## Cell-surface glycoproteins of mouse M1 myeloid leukemia cells overexpressing MARCH4 or MARCH9

MARCH4 and MARCH9 are membrane-associated RING-CH E3 ubiquitin ligases that ubiquitinate transmembrane proteins and promote their removal from the cell surface. Wild-type mouse M1 myeloid leukemia cells and cells overexpressing either ligase were surface-labelled on sialylated glycans with aminooxy-biotin, and the labelled proteins were enriched on streptavidin and quantified label-free.

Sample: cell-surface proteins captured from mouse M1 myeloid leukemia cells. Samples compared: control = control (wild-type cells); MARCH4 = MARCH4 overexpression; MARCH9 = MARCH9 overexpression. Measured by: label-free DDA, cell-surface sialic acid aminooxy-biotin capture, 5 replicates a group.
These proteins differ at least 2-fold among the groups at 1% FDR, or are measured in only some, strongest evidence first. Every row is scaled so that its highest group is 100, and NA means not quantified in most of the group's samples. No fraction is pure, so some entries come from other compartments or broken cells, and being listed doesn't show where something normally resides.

| gene | description | control | MARCH4 | MARCH9 |
| --- | --- | --- | --- | --- |
| Itgal | Integrin alpha-L | 100 | 23 | 11 |
| Crlf2 | Cytokine receptor-like factor 2 | 100 | 11 | 81 |
| Sema4b | Semaphorin-4B | 100 | 9 | 61 |
| Ptpra | Receptor-type tyrosine-protein phosphatase alpha | 100 | 4 | 73 |
| Sirpa | Tyrosine-protein phosphatase non-receptor type substrate 1 | 100 | 11 | 88 |
| Ptpre | Receptor-type tyrosine-protein phosphatase epsilon | 100 | 13 | 94 |
| Havcr2 | Hepatitis A virus cellular receptor 2 homolog | 16 | 16 | 100 |
| Cd180 | CD180 antigen | 100 | 18 | 17 |
| Clec2d | C-type lectin domain family 2 member D | 100 | 6 | 9 |
| Pecam1 | Platelet endothelial cell adhesion molecule | 14 | 100 | 95 |
| P2rx7 | P2X purinoceptor 7 | 23 | 100 | 84 |
| Itgax | Integrin alpha-X | 30 | 100 | 26 |
| Mcam | Cell surface glycoprotein MUC18 | 100 | 22 | 68 |
| Insr | Insulin receptor | 100 | 23 | 73 |
| Slc38a1 | Sodium-coupled neutral amino acid symporter 1 | 100 | 3 | 46 |
| Tgfbr2 | TGF-beta receptor type-2 | 100 | 19 | 58 |
| Cd244 | Natural killer cell receptor 2B4 | 100 | 11 | 29 |
| Ptprc | Receptor-type tyrosine-protein phosphatase C | 100 | 17 | 88 |
| Antxr2 | Anthrax toxin receptor 2 | 100 | 21 | 80 |
| Notch2 | Neurogenic locus notch homolog protein 2 | 100 | 24 | 78 |
| Ptgs1 | Prostaglandin G/H synthase 1 | 100 | 20 | 32 |
| Met | Hepatocyte growth factor receptor | 47 | 28 | 100 |
| Tlr4 | Toll-like receptor 4 | 100 | 18 | 45 |
| Adam15 | Disintegrin and metalloproteinase domain-containing protein 15 | 100 | 27 | 91 |
| Mpzl1 | Myelin protein zero-like protein 1 | 99 | 29 | 100 |
| Fcgr1 | High affinity immunoglobulin gamma Fc receptor I | 100 | 24 | 16 |
| Cd300lf | CMRF35-like molecule 1 | 97 | 22 | 100 |
| Igf1r | Insulin-like growth factor 1 receptor | 73 | 29 | 100 |
| Adgre1 | Adhesion G protein-coupled receptor E1 | 100 | 32 | 21 |
| Evi2b | Protein EVI2B | 100 | 8 | 44 |
| Flt3 | Receptor-type tyrosine-protein kinase FLT3 | 100 | 30 | 69 |
| Man2b1 | Lysosomal alpha-mannosidase | 33 | 100 | 43 |
| Lamp2 | Lysosome-associated membrane glycoprotein 2 | 100 | 23 | 88 |
| Itga6 | Integrin alpha-6 | 100 | 29 | 28 |
| Spn | Leukosialin | 100 | 19 | 84 |
| Fasn | Fatty acid synthase | 100 | 38 | 83 |
| H2-L | H-2 class I histocompatibility antigen, L-D alpha chain | 100 | 21 | 48 |
| Myh9 | Myosin-9 | 100 | 35 | 88 |
| Lrfn1 | Leucine-rich repeat and fibronectin type III domain-containing protein 1 | 100 | 26 | 82 |
| Ly9 | T-lymphocyte surface antigen Ly-9 | 100 | 30 | 95 |
| Cd86 | T-lymphocyte activation antigen CD86 | 100 | 18 | 33 |
| Gusb | Beta-glucuronidase | 28 | 100 | 37 |
| Cd200r5 | Cell surface glycoprotein CD200 receptor 5 | 100 | 23 | 45 |
| Pld4 | 5'-3' exonuclease PLD4 | 31 | 100 | 40 |
| Sigirr | Single Ig IL-1-related receptor | 96 | 40 | 100 |
| Gpr171 | G-protein coupled receptor 171 | 74 | 17 | 100 |
| Slc29a1 | Equilibrative nucleoside transporter 1 | 58 | 20 | 100 |
| Dkc1 | H/ACA ribonucleoprotein complex subunit DKC1 | 34 | 100 | 54 |
| Nomo1 | BOS complex subunit NOMO1 | 40 | 100 | 54 |
| App | Amyloid-beta precursor protein | 35 | 61 | 100 |
| Huwe1 | E3 ubiquitin-protein ligase HUWE1 | 100 | 41 | 79 |
| Bsg | Basigin | 100 | 19 | 43 |
| Tnfrsf1a | Tumor necrosis factor receptor superfamily member 1A | 100 | 31 | 63 |
| Srrt | Serrate RNA effector molecule homolog | 38 | 100 | 48 |
| Cyfip1 | Cytoplasmic FMR1-interacting protein 1 | 100 | 39 | 78 |
| Parp1 | Poly [ADP-ribose] polymerase 1 | 31 | 100 | 55 |
| Cd300a | CMRF35-like molecule 8 | 100 | 16 | 54 |
| Hsd17b4 | Peroxisomal multifunctional enzyme type 2 | 35 | 100 | 49 |
| Glg1 | Golgi apparatus protein 1 | 44 | 100 | 44 |
| Il10rb | Interleukin-10 receptor subunit beta | 100 | 34 | 57 |
| Colgalt1 | Procollagen galactosyltransferase 1 | 40 | 100 | 91 |
| Scart2 | SCART2 splice variant B | 20 | 100 | 20 |
| Kpna2 | Importin subunit alpha-1 | 100 | 42 | 80 |
| Notch1 | Neurogenic locus notch homolog protein 1 | 39 | 100 | 39 |
| Btla | B- and T-lymphocyte attenuator | 100 | NA | 25 |
| Epha2 | Ephrin type-A receptor 2 | NA | 100 | 37 |
| Slc20a1 | Sodium-dependent phosphate transporter 1 | 100 | 40 | 91 |
| Igsf8 | Immunoglobulin superfamily member 8 | 100 | 30 | 61 |
| Itga5 | Integrin alpha-5 | 100 | 34 | 76 |
| Calcrl | Calcitonin gene-related peptide type 1 receptor | 100 | 15 | 44 |
| Nup210 | Nuclear pore membrane glycoprotein 210 | 41 | 100 | 57 |
| Tln1 | Talin-1 | 100 | 48 | 86 |
| Brd4 | Bromodomain-containing protein 4 | 45 | 100 | 78 |
| Brd3 | Bromodomain-containing protein 3 | 38 | 100 | 80 |
| Ssrp1 | FACT complex subunit SSRP1 | 44 | 100 | 86 |
| Sfpq | Splicing factor, proline- and glutamine-rich | 40 | 100 | 79 |
| Atp1a3 | Sodium/potassium-transporting ATPase subunit alpha-3 | 39 | 100 | 38 |
| Pdcd1 | Programmed cell death protein 1 | 55 | 27 | 100 |
| Mxra8 | Matrix remodeling-associated protein 8 | 61 | 27 | 100 |
| Extl2 | Exostosin-like 2 | 36 | 100 | NA |
| Birc6 | Dual E2 ubiquitin-conjugating enzyme/E3 ubiquitin-protein ligase BIRC6 | 91 | 45 | 100 |
| Cdh17 | Cadherin-17 | 100 | NA | 28 |
| Sema4a | Semaphorin-4A | 100 | 38 | 58 |
| Clec12a | C-type lectin domain family 12 member A | 26 | 72 | 100 |
| Slc6a6 | Sodium- and chloride-dependent taurine transporter | 100 | 34 | 81 |
| Fcrl1 | Fc receptor-like protein 1 | 100 | NA | 26 |
| Sfswap | Splicing factor, suppressor of white-apricot homolog | 41 | 100 | 87 |
| Thrap3 | Thyroid hormone receptor-associated protein 3 | 41 | 100 | 61 |
| Pigg | Phosphatidylinositol glycan anchor biosynthesis, class G | 39 | 100 | 56 |
| Man1a2 | Mannosyl-oligosaccharide 1,2-alpha-mannosidase IB | 40 | 100 | 51 |
| Il6st | Interleukin-6 receptor subunit beta | 45 | 63 | 100 |
| Ecpas | Proteasome adapter and scaffold protein ECM29 | 100 | 44 | 70 |
| Rbbp6 | E3 ubiquitin-protein ligase RBBP6 | 44 | 100 | 90 |
| Galnt2 | Polypeptide N-acetylgalactosaminyltransferase 2 | 41 | 100 | 52 |
| Entpd1 | Ectonucleoside triphosphate diphosphohydrolase 1 | 84 | 47 | 100 |
| Gns | N-acetylglucosamine-6-sulfatase | 38 | 100 | 46 |
| Ldlr | Low-density lipoprotein receptor | 100 | 48 | 66 |
| Prp4k | Serine/threonine-protein kinase PRP4 homolog | 44 | 100 | 76 |
| Man2a2 | Alpha-mannosidase 2x | 43 | 100 | 55 |
| Gnptab | N-acetylglucosamine-1-phosphotransferase subunits alpha/beta | 46 | 100 | 91 |
| Ppig | Peptidyl-prolyl cis-trans isomerase G | 39 | 100 | 83 |
| Sae1 | SUMO-activating enzyme subunit 1 | 100 | 47 | 65 |
| Ncln | BOS complex subunit NCLN | 41 | 100 | 49 |
| Gpaa1 | GPI-anchor transamidase component GPAA1 | 38 | 100 | 52 |
| Casd1 | N-acetylneuraminate (7)9-O-acetyltransferase | 35 | 100 | 50 |
| Acvr2a | Activin receptor type-2A | 100 | 40 | 83 |
| Ptprj | Receptor-type tyrosine-protein phosphatase eta | 100 | 42 | 82 |
| Ifnar1 | Interferon alpha/beta receptor 1 | 88 | 40 | 100 |
| U2surp | U2 snRNP-associated SURP motif-containing protein | 50 | 100 | 88 |
| Gcn1 | Stalled ribosome sensor GCN1 | 100 | 49 | 88 |
| Slc44a1 | Choline transporter-like protein 1 | 50 | 100 | 56 |
| Ipo5 | Importin-5 | 100 | 47 | 77 |
| Slco4a1 | Solute carrier organic anion transporter family member 4A1 | 100 | 53 | 41 |
| Cyp51a1 | Lanosterol 14-alpha demethylase | 36 | 100 | 44 |
| Cnpy4 | Protein canopy homolog 4 | 37 | 100 | 71 |
| Lrrc8b | Volume-regulated anion channel subunit LRRC8B | 62 | 100 | 48 |
| Fam174a | Membrane protein FAM174A | 27 | 100 | 40 |
| Fip1l1 | Pre-mRNA 3'-end-processing factor FIP1 | 47 | 100 | 72 |
| H2-D1 | H2-D1 protein | 100 | 29 | 45 |
| Tbcd | Tubulin-specific chaperone D | 100 | 45 | 74 |
| Psap | Prosaposin | 41 | 100 | 51 |
| Tm7sf3 | Transmembrane 7 superfamily member 3 | 40 | 100 | 50 |
| Iqgap1 | Ras GTPase-activating-like protein IQGAP1 | 94 | 46 | 100 |
| Luc7l2 | Putative RNA-binding protein Luc7-like 2 | 47 | 100 | 85 |
| Ctsc | Dipeptidyl peptidase 1 | 40 | 100 | 43 |
| Xxylt1 | Xyloside xylosyltransferase 1 | 37 | 100 | 56 |
| Ifngr1 | Interferon gamma receptor 1 | 100 | 42 | 69 |
| Man2a1 | Alpha-mannosidase 2 | 58 | 100 | 48 |
| 9430015G10Rik | Uncharacterized protein | 100 | 39 | 93 |
| P2rx4 | P2X purinoceptor 4 | NA | 100 | 48 |
| P2ry1 | P2Y purinoceptor 1 | 78 | 44 | 100 |
| Mfge8 | Lactadherin | 49 | 100 | 51 |
| Mpp1 | 55 kDa erythrocyte membrane protein | 90 | 100 | 48 |
| Tnfrsf14 | Herpes virus entry mediator | 86 | 43 | 100 |
| Rtn3 | Reticulon-3 | 36 | 100 | 46 |
| H13 | H13 protein | 45 | 100 | 53 |
| Relt | Tumor necrosis factor receptor superfamily member 19L | 100 | 42 | 77 |
| Ddx46 | Probable ATP-dependent RNA helicase DDX46 | 49 | 100 | 89 |
| Eif4a1 | Eukaryotic initiation factor 4A-I | 100 | 47 | 94 |
| env | MLV-related proviral Env polyprotein | 79 | 36 | 100 |
| Rnh1 | Ribonuclease inhibitor | 100 | 49 | 77 |
| Hexa | Beta-hexosaminidase subunit alpha | 50 | 100 | 72 |
| Tmem245 | Transmembrane protein 245 | 50 | 100 | 62 |
| Cldn12 | Claudin-12 | 100 | 46 | 66 |
| Gapdh | Glyceraldehyde-3-phosphate dehydrogenase | 100 | 46 | 70 |
| Nrde2 | Nuclear exosome regulator NRDE2 | 47 | 100 | 94 |
| Itgb3 | Integrin beta-3 | 100 | 64 | 50 |
| Fdps | Farnesyl pyrophosphate synthase | 93 | 50 | 100 |
| Nono | Non-POU domain-containing octamer-binding protein | 46 | 86 | 100 |
| Pigo | GPI ethanolamine phosphate transferase 3, catalytic subunit | 49 | 100 | 61 |
| Dock8 | Dedicator of cytokinesis protein 8 | 71 | 44 | 100 |
| Dnajc10 | DnaJ homolog subfamily C member 10 | 52 | 100 | 45 |
| Susd1 | Sushi domain containing 1 | 100 | 50 | 92 |
| Ccnl1 | Cyclin-L1 | 46 | 100 | 82 |
| Cysltr1 | Cysteinyl leukotriene receptor 1 | 100 | 56 | 48 |
| Tmt1a | AAM-B protein | 47 | 100 | 58 |
| Etfb | Electron transfer flavoprotein subunit beta | 49 | 57 | 100 |

Integrin alpha-L (the LFA-1 alpha chain) is lower with both ligases, as are CD180, Fc gamma receptor I and CLEC2D. Several receptors, including PTPRA, SNAT1 (Slc38a1), semaphorin-4B and SIRPA, fall sharply with MARCH4 but much less with MARCH9. Intracellular proteins also appear as background of the capture, and the overexpressing cells are separately derived lines.